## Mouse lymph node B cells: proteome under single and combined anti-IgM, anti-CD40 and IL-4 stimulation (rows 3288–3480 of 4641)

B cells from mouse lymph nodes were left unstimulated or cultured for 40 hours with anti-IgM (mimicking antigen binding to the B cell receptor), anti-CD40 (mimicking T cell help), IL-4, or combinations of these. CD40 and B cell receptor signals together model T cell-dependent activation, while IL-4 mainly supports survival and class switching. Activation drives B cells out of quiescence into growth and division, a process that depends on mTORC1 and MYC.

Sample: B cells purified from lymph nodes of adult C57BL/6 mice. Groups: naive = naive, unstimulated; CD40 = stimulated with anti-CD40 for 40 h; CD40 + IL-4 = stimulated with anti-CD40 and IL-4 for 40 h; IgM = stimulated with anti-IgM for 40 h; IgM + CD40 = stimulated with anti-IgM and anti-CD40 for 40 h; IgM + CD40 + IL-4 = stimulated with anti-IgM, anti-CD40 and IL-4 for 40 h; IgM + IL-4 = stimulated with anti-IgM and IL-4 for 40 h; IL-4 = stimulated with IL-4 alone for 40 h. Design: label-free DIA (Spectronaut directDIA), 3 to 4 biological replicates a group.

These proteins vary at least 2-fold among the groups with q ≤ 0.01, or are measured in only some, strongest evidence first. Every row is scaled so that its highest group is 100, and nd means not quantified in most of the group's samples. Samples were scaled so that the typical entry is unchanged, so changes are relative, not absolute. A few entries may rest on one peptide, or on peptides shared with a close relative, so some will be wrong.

gene	accession	protein	naive	CD40	CD40 + IL-4	IgM	IgM + CD40	IgM + CD40 + IL-4	IgM + IL-4	IL-4
Utp11	Q9CZJ1	Probable U3 small nucleolar RNA-associated protein 11	57	68	81	89	100	95	75	47
Plekha1	Q8BUL6	Pleckstrin homology domain-containing family A member 1	100	97	37	34	24	18	nd	39
Sms	P97355	Spermine synthase	69	68	57	100	97	93	89	49
Yipf3	Q3UDR8	Protein YIPF3	37	93	94	100	98	88	83	92
Ythdc2	B2RR83	3'-5' RNA helicase YTHDC2	42	43	80	63	84	100	97	71
Ankrd49	Q8VE42	Ankyrin repeat domain-containing protein 49	21	40	86	78	81	68	100	18
Ap5z1	Q3U829	AP-5 complex subunit zeta-1	100	93	44	30	33	27	30	51
Aph1a	Q8BVF7	Gamma-secretase subunit APH-1A	28	66	88	63	51	64	67	100
Selenoh	Q3UQA7	Selenoprotein H	100	95	45	34	26	21	31	66
Nfatc3	P97305	Nuclear factor of activated T-cells, cytoplasmic 3	59	71	56	63	49	41	55	100
Bahd1	Q497V6	Bromo adjacent homology domain-containing 1 protein	41	38	37	100	76	29	35	26
Ltb	P41155	Lymphotoxin-beta	100	22	15	nd	nd	nd	nd	nd
Pou2af1	Q64693	POU domain class 2-associating factor 1	52	57	100	37	36	46	57	94
Mcoln1	Q99J21	Mucolipin-1	73	nd	77	nd	nd	10	nd	100
Mrtfa	Q8K4J6	Myocardin-related transcription factor A	49	25	100	15	21	33	42	74
Mrps9	Q9D7N3	Small ribosomal subunit protein uS9m	48	63	93	89	99	100	98	71
Kif14	L0N7N1	Kinesin-like protein KIF14	nd	nd	44	30	78	100	58	10
Dusp28	Q8BTR5	Dual specificity phosphatase 28	100	nd	58	nd	nd	26	50	80
Ptpn3	A2ALK8	Tyrosine-protein phosphatase non-receptor type 3	nd	nd	25	nd	nd	82	100	nd
Fbxo42	Q6PDJ6	F-box only protein 42	nd	28	89	23	100	70	74	59
Usp16	Q99LG0	Ubiquitin carboxyl-terminal hydrolase 16	39	60	83	72	100	86	76	80
Abcb1b	P06795	ATP-dependent translocase ABCB1	nd	43	27	77	100	59	26	9
Slc25a19	Q9DAM5	Mitochondrial thiamine pyrophosphate carrier	67	87	100	92	91	56	41	80
Gxylt1	Q3UHH8	Glucoside xylosyltransferase 1	100	36	31	38	51	39	29	28
Mtf2	Q02395	Metal-response element-binding transcription factor 2	31	34	86	50	49	81	100	84
Sec61g	P60060	Protein transport protein Sec61 subunit gamma	73	29	70	87	88	100	70	41
Terf2	O35144	Telomeric repeat-binding factor 2	100	92	73	62	55	51	46	77
Lrrc8d	Q8BGR2	Volume-regulated anion channel subunit LRRC8D	nd	65	27	93	100	72	82	34
Katnal2	Q9D3R6	Katanin p60 ATPase-containing subunit A-like 2	42	63	75	96	88	100	89	66
Nfkbie	O54910	NF-kappa-B inhibitor epsilon	50	89	35	100	78	67	64	40
Elk4	P41158	ETS domain-containing protein Elk-4	57	76	77	25	26	26	51	100
Ubl4a	P21126	Ubiquitin-like protein 4A	40	51	57	100	91	96	77	58
Egr3	P43300	Early growth response protein 3	37	77	47	79	80	70	100	91
Znf609	Q8BZ47	Zinc finger protein 609	nd	nd	53	23	12	75	100	nd
Alg12	Q8VDB2	Dol-P-Man:Man(7)GlcNAc(2)-PP-Dol alpha-1,6-mannosyltransferase	98	100	94	30	nd	50	62	94
Sdhaf4	Q8BTE0	Succinate dehydrogenase assembly factor 4, mitochondrial	32	19	100	92	67	39	35	100
Il2rg	P34902	Cytokine receptor common subunit gamma	34	71	100	71	87	81	76	71
Oxsm	Q9D404	3-oxoacyl-[acyl-carrier-protein] synthase, mitochondrial	100	71	32	63	52	49	45	57
Ciao2b	Q9D187	Cytosolic iron-sulfur assembly component 2B	33	63	81	91	96	100	95	79
Mapk10	Q61831	Mitogen-activated protein kinase 10	36	49	90	48	53	71	89	100
Stard5	Q9EPQ7	StAR-related lipid transfer protein 5	100	95	55	40	53	40	35	54
Rps7	P62082	Small ribosomal subunit protein eS7	46	70	75	94	100	93	81	66
Snx25	Q3ZT31	Sorting nexin-25	nd	32	69	42	12	27	78	100
Dus1l	Q8C2P3	tRNA-dihydrouridine(16/17) synthase [NAD(P)(+)]-like	nd	39	95	58	66	89	100	46
Dcaf15	Q6PFH3	DDB1- and CUL4-associated factor 15	nd	10	58	33	56	100	97	34
Rap2c	Q8BU31	Ras-related protein Rap-2c	87	100	52	68	57	44	46	69
Rufy3	Q9D394	Protein RUFY3	100	65	43	60	58	49	50	53
Srek1ip1	Q4V9W2	Protein SREK1IP1	79	nd	96	31	28	72	100	62
Dop1b	Q3UHQ6	Protein DOP1B	98	44	40	25	24	38	63	100
mt-Co3	P00416	Cytochrome c oxidase subunit 3	58	72	92	46	35	48	72	100
Tada2b	D3Z4Z0	D3Z4Transcriptional adapter	76	41	47	32	24	35	34	100
Selenoi	Q80TA1	Ethanolaminephosphotransferase 1	41	65	70	100	91	93	74	46
H2bc26/H2bu2	Q8CGP0	Histone H2B type 3-B	29	100	nd	44	27	17	nd	nd
Pxn	Q8VI36	Paxillin	100	69	48	78	66	39	59	66
Ak6	Q8VCP8	Adenylate kinase isoenzyme 6	nd	nd	63	23	92	100	89	21
Ifi211	P0DOV1	Interferon-activable protein 211	58	52	44	36	100	55	44	45
Vdac3	Q60931	Non-selective voltage-gated ion channel VDAC3	100	81	48	77	71	60	48	56
Trnt1	Q8K1J6	CCA tRNA nucleotidyltransferase 1, mitochondrial	100	72	52	55	60	61	48	51
Galk2	Q68FH4	N-acetylgalactosamine kinase	100	65	78	43	42	51	44	60
Tmsb10	Q6ZWY8	Thymosin beta-10	100	52	31	46	78	43	23	41
Mrps33	Q9D2R8	Small ribosomal subunit protein mS33	44	59	95	91	100	92	86	70
Zmiz1	Q6P1E1	Zinc finger MIZ domain-containing protein 1	100	38	57	41	41	67	58	41
Fmo2	Q8K2I3	Dimethylaniline monooxygenase [N-oxide-forming] 2	52	19	14	23	100	56	42	10
Pi4kb	Q8BKC8	Phosphatidylinositol 4-kinase beta	74	100	82	53	48	53	63	87
Mrpl46	Q9EQI8	Large ribosomal subunit protein mL46	42	63	80	97	100	99	85	54
Atp6v1e1	P50518	V-type proton ATPase subunit E 1	100	80	54	77	74	63	52	48
Eif4ebp2	P70445	Eukaryotic translation initiation factor 4E-binding protein 2	57	100	20	53	100	29	28	nd
Map3k8	Q07174	Mitogen-activated protein kinase kinase kinase 8	59	32	48	48	21	40	53	100
Golga5	Q9QYE6	Golgin subfamily A member 5	48	73	86	65	58	63	71	100
Rpap1	Q80TE0	RNA polymerase II-associated protein 1	35	43	89	63	73	86	100	49
Rnaseh2a	Q9CWY8	Ribonuclease H2 subunit A	46	74	80	90	96	100	97	69
Cdca3	Q99M54	Cell division cycle-associated protein 3	nd	31	94	80	81	91	100	32
Dgkh	D3YXJ0	Diacylglycerol kinase eta	nd	nd	nd	91	60	80	100	20
Nars2	Q8BGV0	Asparaginyl-tRNA synthetase	100	23	61	30	48	74	84	64
Commd6	Q3V4B5	COMM domain-containing protein 6	37	37	42	80	100	91	64	32
Ormdl1	Q921I0	ORM1-like protein 1	32	64	67	53	35	55	72	100
Pfkl	P12382	ATP-dependent 6-phosphofructokinase, liver type	44	37	62	63	99	100	87	42
Mroh1	E0CZ22	Maestro heat-like repeat-containing protein family member 1	92	65	55	43	26	36	48	100
Vps26c	O35075	Vacuolar protein sorting-associated protein 26C	100	57	46	45	40	43	46	66
Dad1	P61804	Dolichyl-diphosphooligosaccharide--protein glycosyltransferase subunit DAD1	33	68	70	100	90	96	82	54
Psmg3	Q9CZH3	Proteasome assembly chaperone 3	38	51	59	82	100	92	73	44
Pbdc1	Q9D0B6	Protein PBDC1	48	89	67	94	99	100	88	60
Mutyh	Q99P21	Adenine DNA glycosylase	23	42	60	77	82	100	92	24
Madd	Q80U28	MAP kinase-activating death domain protein	43	24	100	18	16	16	25	40
Paip1	Q8VE62	Polyadenylate-binding protein-interacting protein 1	49	80	84	100	99	98	92	98
Hycc1	Q6P9N1	Hyccin	100	93	49	85	78	45	46	67
Stag2	O35638	Cohesin subunit SA-2	100	62	56	58	54	49	56	64
Polr3a	B2RXC6	B2DNA-directed RNA polymerase subunit	39	66	87	81	100	92	94	67
Synrg	Q5SV85	Synergin gamma	68	100	58	58	48	46	58	73
Nlrc5	C3VPR6	Protein NLRC5	nd	21	89	76	100	53	79	76
Abt1	Q9QYL7	Activator of basal transcription 1	50	62	87	79	100	94	85	55
Il21r	Q9JHX3	Interleukin-21 receptor	69	97	100	50	85	54	51	43
Ndufa4	Q62425	Cytochrome c oxidase subunit NDUFA4	96	100	55	80	60	40	46	75
Qrsl1	Q9CZN8	Glutamyl-tRNA(Gln) amidotransferase subunit A, mitochondrial	100	79	55	83	58	45	48	63
Stk38	Q91VJ4	Serine/threonine-protein kinase 38	100	93	46	59	43	40	44	63
Chchd10	Q2V056	Q2CHCH domain-containing protein	46	85	85	34	41	89	100	100
P01670	P01670	Ig kappa chain V-III region PC 6684	100	97	66	56	59	37	34	76
Pank2	Q7M753	Pantothenate kinase 2, mitochondrial	100	51	44	42	42	39	35	48
Hnrnpul1	Q8VDM6	Heterogeneous nuclear ribonucleoprotein U-like protein 1	100	71	42	58	59	44	40	56
Zc3h7a	E9PWW6	E9Zinc finger CCCH type containing 7 A	33	39	100	50	63	72	73	70
Slc38a10	Q5I012	Solute carrier family 38 member 10	nd	64	75	43	30	30	44	100
Cnot8	Q9D8X5	CCR4-NOT transcription complex subunit 8	47	88	51	98	100	77	59	50
Pcgf6	Q99NA9	Polycomb group RING finger protein 6	24	32	89	53	79	86	100	59
Rnf169	E9Q7F2	E3 ubiquitin-protein ligase RNF169	100	65	31	22	24	27	23	89
Slfn1	Q9Z0I7	Schlafen family member 1	22	nd	10	nd	nd	nd	nd	100
Gadd45gip1	Q9CR59	Large ribosomal subunit protein mL64	33	41	92	69	70	84	100	65
Tlk1	Q8C0V0	Serine/threonine-protein kinase tousled-like 1	46	54	82	78	61	77	100	95
Mtg2	A2AFK4	A2Mitochondrial ribosome associated GTPase 2	nd	19	70	62	47	50	100	57
Tmco4	Q91WU4	Transmembrane and coiled-coil domain-containing protein 4	30	82	81	84	87	75	100	71
Mtatp8	P03930	ATP synthase F(0) complex subunit 8	27	28	40	91	100	86	58	29
Lxn	P70202	Latexin	73	80	48	100	90	46	44	42
Nutf2	P61971	Nuclear transport factor 2	70	43	46	89	100	94	76	30
Mmgt1	Q8K273	ER membrane protein complex subunit 5	40	97	79	100	90	87	68	83
Tbc1d17	Q8BYH7	TBC1 domain family member 17	85	100	44	99	76	57	73	66
Acad10	Q8K370	Acyl-CoA dehydrogenase family member 10	100	73	76	27	29	25	72	100
Arl2	Q9D0J4	ADP-ribosylation factor-like protein 2	46	72	68	94	97	100	75	55
Dhx32	Q8BZS9	Putative pre-mRNA-splicing factor ATP-dependent RNA helicase DHX32	18	nd	63	36	nd	100	82	29
Sdhc	Q9CZB0	Succinate dehydrogenase cytochrome b560 subunit, mitochondrial	100	73	43	89	82	67	50	43
Ppil3	Q9D6L8	Peptidyl-prolyl cis-trans isomerase-like 3	32	97	87	37	41	82	100	81
Poldip2	Q91VA6	Polymerase delta-interacting protein 2	48	64	94	91	95	100	95	71
Prrc1	Q3UPH1	Protein PRRC1	100	67	84	54	50	64	74	97
R3hdm1	B9EHE8	B9R3hdm1 protein	33	45	88	76	84	100	93	68
Gch1	Q05915	GTP cyclohydrolase 1	nd	nd	15	nd	52	100	50	18
Rab6b	P61294	Ras-related protein Rab-6B	100	32	16	16	10	14	16	28
Mettl26	Q9DCS2	Methyltransferase-like 26	100	61	42	44	39	44	47	56
Trub1	Q8C0D0	Pseudouridylate synthase TRUB1	47	65	78	98	100	87	83	56
Sgo1	Q9CXH7	Shugoshin 1	nd	nd	100	54	51	70	85	12
Scamp4	Q9JKV5	Secretory carrier-associated membrane protein 4	70	61	49	40	39	42	38	100
Vps13d	B1ART1	B1Vacuolar protein sorting 13D	72	26	100	12	33	65	95	68
Pafah1b3	Q61205	Platelet-activating factor acetylhydrolase IB subunit alpha1	90	100	40	49	44	39	42	63
Fmo5	P97872	Flavin-containing monooxygenase 5	100	47	18	18	nd	nd	9	98
Dnaaf10	Q8BGF3	Dynein axonemal assembly factor 10	45	60	95	80	92	100	87	55
Atp11b	Q6DFW5	Phospholipid-transporting ATPase IF	32	41	100	40	49	62	62	98
Casd1	Q7TN73	N-acetylneuraminate (7)9-O-acetyltransferase	15	nd	44	12	nd	41	100	55
Ncbp2as2	A0A0J9YTR2	A0A0J9RIKEN cDNA 0610012G03 gene	nd	39	78	100	92	92	92	14
Rras2	P62071	Ras-related protein R-Ras2	93	100	76	60	61	46	44	63
Spryd7	Q3TFQ1	SPRY domain-containing protein 7	45	60	88	65	68	96	100	90
Golgb1	E9PVZ8	E9Golgi autoantigen, golgin subfamily b, macrogolgin 1	34	65	100	92	75	88	92	99
Trmt10a	Q8C1Z8	tRNA methyltransferase 10 homolog A	26	25	61	71	94	100	90	39
Chml	Q9QZD5	Rab proteins geranylgeranyltransferase component A 2	nd	nd	11	100	nd	53	69	nd
Tcf12	Q61286	Transcription factor 12	10	32	100	75	82	31	49	55
S100a4	P07091	Protein S100-A4	94	100	92	14	80	37	nd	71
Immp2l	Q8BPT6	Mitochondrial inner membrane protease subunit 2	nd	21	72	52	100	75	68	54
Ankmy2	Q3TPE9	Ankyrin repeat and MYND domain-containing protein 2	35	70	81	100	80	74	89	72
Dvl2	Q60838	Segment polarity protein dishevelled homolog DVL-2	36	73	80	89	82	100	97	84
Ubtd2	Q6PGH0	Ubiquitin domain-containing protein 2	nd	nd	54	21	22	60	100	54
Bcas3	Q8CCN5	BCAS3 microtubule associated cell migration factor	85	80	73	46	36	37	58	100
Cox7a2	P48771	Cytochrome c oxidase subunit 7A2, mitochondrial	33	100	37	77	67	45	38	40
Abcd3	P55096	ATP-binding cassette sub-family D member 3	35	56	84	100	94	75	88	50
Ankrd27	Q3UMR0	Ankyrin repeat domain-containing protein 27	35	28	80	56	100	97	79	62
Elf2	Q9JHC9	ETS-related transcription factor Elf-2	100	69	55	54	50	44	55	74
Mrpl28	Q9D1B9	Large ribosomal subunit protein bL28m	41	62	98	78	88	95	100	61
Os9	Q8K2C7	Protein OS-9	37	60	100	95	90	99	90	96
Rps24	P62849	Small ribosomal subunit protein eS24	48	65	60	100	99	83	71	49
Srd5a3	Q9WUP4	Polyprenal reductase	100	74	46	26	25	23	38	93
Kiaa2013	Q91X21	Uncharacterized protein KIAA2013	49	86	87	60	54	57	67	100
Nol9	Q3TZX8	Polynucleotide 5'-hydroxyl-kinase NOL9	49	46	71	74	98	90	100	66
Mdp1	Q9D967	Magnesium-dependent phosphatase 1	97	100	49	56	52	49	47	76
Cyb5a	P56395	Cytochrome b5	87	100	64	82	81	79	66	42
Taf1a	P97357	TATA box-binding protein-associated factor RNA polymerase I subunit A	41	40	92	68	87	100	100	32
Mapda	Q80SY6	N6-Methyl-AMP deaminase	100	nd	12	nd	nd	44	58	76
Emc3	Q99KI3	ER membrane protein complex subunit 3	48	77	61	100	100	78	66	59
Castor1	Q9CWQ8	Cytosolic arginine sensor for mTORC1 subunit 1	100	81	35	nd	nd	25	20	37
Mrps18b	Q99N84	Small ribosomal subunit protein mS40	40	63	92	85	94	100	99	73
Cnot6l	Q8VEG6	CCR4-NOT transcription complex subunit 6-like	43	29	100	37	26	39	64	29
Tbc1d14	Q8CGA2	TBC1 domain family member 14	100	31	45	88	76	47	48	72
Parp9	Q8CAS9	Protein mono-ADP-ribosyltransferase PARP9	26	44	34	26	100	57	31	35
Jun	P05627	Transcription factor Jun	nd	nd	100	51	82	49	35	70
Gcfc2	Q8BKT3	Intron Large complex component GCFC2	81	61	66	88	100	77	64	42
Tnip2	Q99JG7	TNFAIP3-interacting protein 2	40	61	74	82	59	69	88	100
Cetn4	Q8K4K1	Centrin-4	nd	100	25	nd	26	27	22	nd
Slc25a1	Q8JZU2	Tricarboxylate transport protein, mitochondrial	48	53	100	45	56	79	75	77
Eme1	Q8BJW7	Structure-specific endonuclease subunit EME1	nd	nd	38	28	36	55	100	nd
Pithd1	Q8BWR2	PITH domain-containing protein 1	100	87	59	58	68	48	43	49
Pygm	Q9WUB3	Glycogen phosphorylase, muscle form	100	89	54	64	58	52	48	77
Sgta	Q8BJU0	Small glutamine-rich tetratricopeptide repeat-containing protein alpha	43	71	69	100	90	83	80	63
rp9	P97762	Retinitis pigmentosa 9 protein homolog	100	90	70	48	48	54	67	89
Impa2	Q91UZ5	Inositol monophosphatase 2	34	53	100	63	87	92	94	54
Alkbh2	Q6P6J4	DNA oxidative demethylase ALKBH2	nd	24	70	40	100	92	76	33
Polr3e	Q9CZT4	DNA-directed RNA polymerase III subunit RPC5	44	60	86	89	100	95	85	54
Eapp	Q5BU09	E2F-associated phosphoprotein	27	52	52	70	100	87	97	34
Cemip2	Q5FWI3	Cell surface hyaluronidase	100	36	56	nd	24	51	66	88
Rpl37a	P61514	Large ribosomal subunit protein eL43	37	56	84	100	89	78	73	68
Spen	Q62504	Msx2-interacting protein	36	69	93	67	77	89	100	78
Rpl14	Q9CR57	Large ribosomal subunit protein eL14	47	67	93	99	99	100	91	66
Utp4	Q8R2N2	U3 small nucleolar RNA-associated protein 4 homolog	29	41	68	60	100	83	63	41
Rcc1l	Q9CYF5	RCC1-like G exchanging factor-like protein	37	33	80	71	100	96	86	48
Mknk2	Q8CDB0	MAP kinase-interacting serine/threonine-protein kinase 2	10	91	100	44	75	37	77	84
Neurl4	Q5NCX5	Neuralized-like protein 4	nd	28	77	37	24	64	100	44
Ywhag	P61982	14-3-3 protein gamma	50	79	81	68	65	73	94	100
P01654	P01654	Ig kappa chain V-III region PC 2880/PC 1229	66	70	73	57	53	36	44	100
Isg15	Q64339	Ubiquitin-like protein ISG15	100	48	31	60	83	52	53	43
Rabac1	Q9Z0S9	Prenylated Rab acceptor protein 1	58	100	40	80	70	52	37	90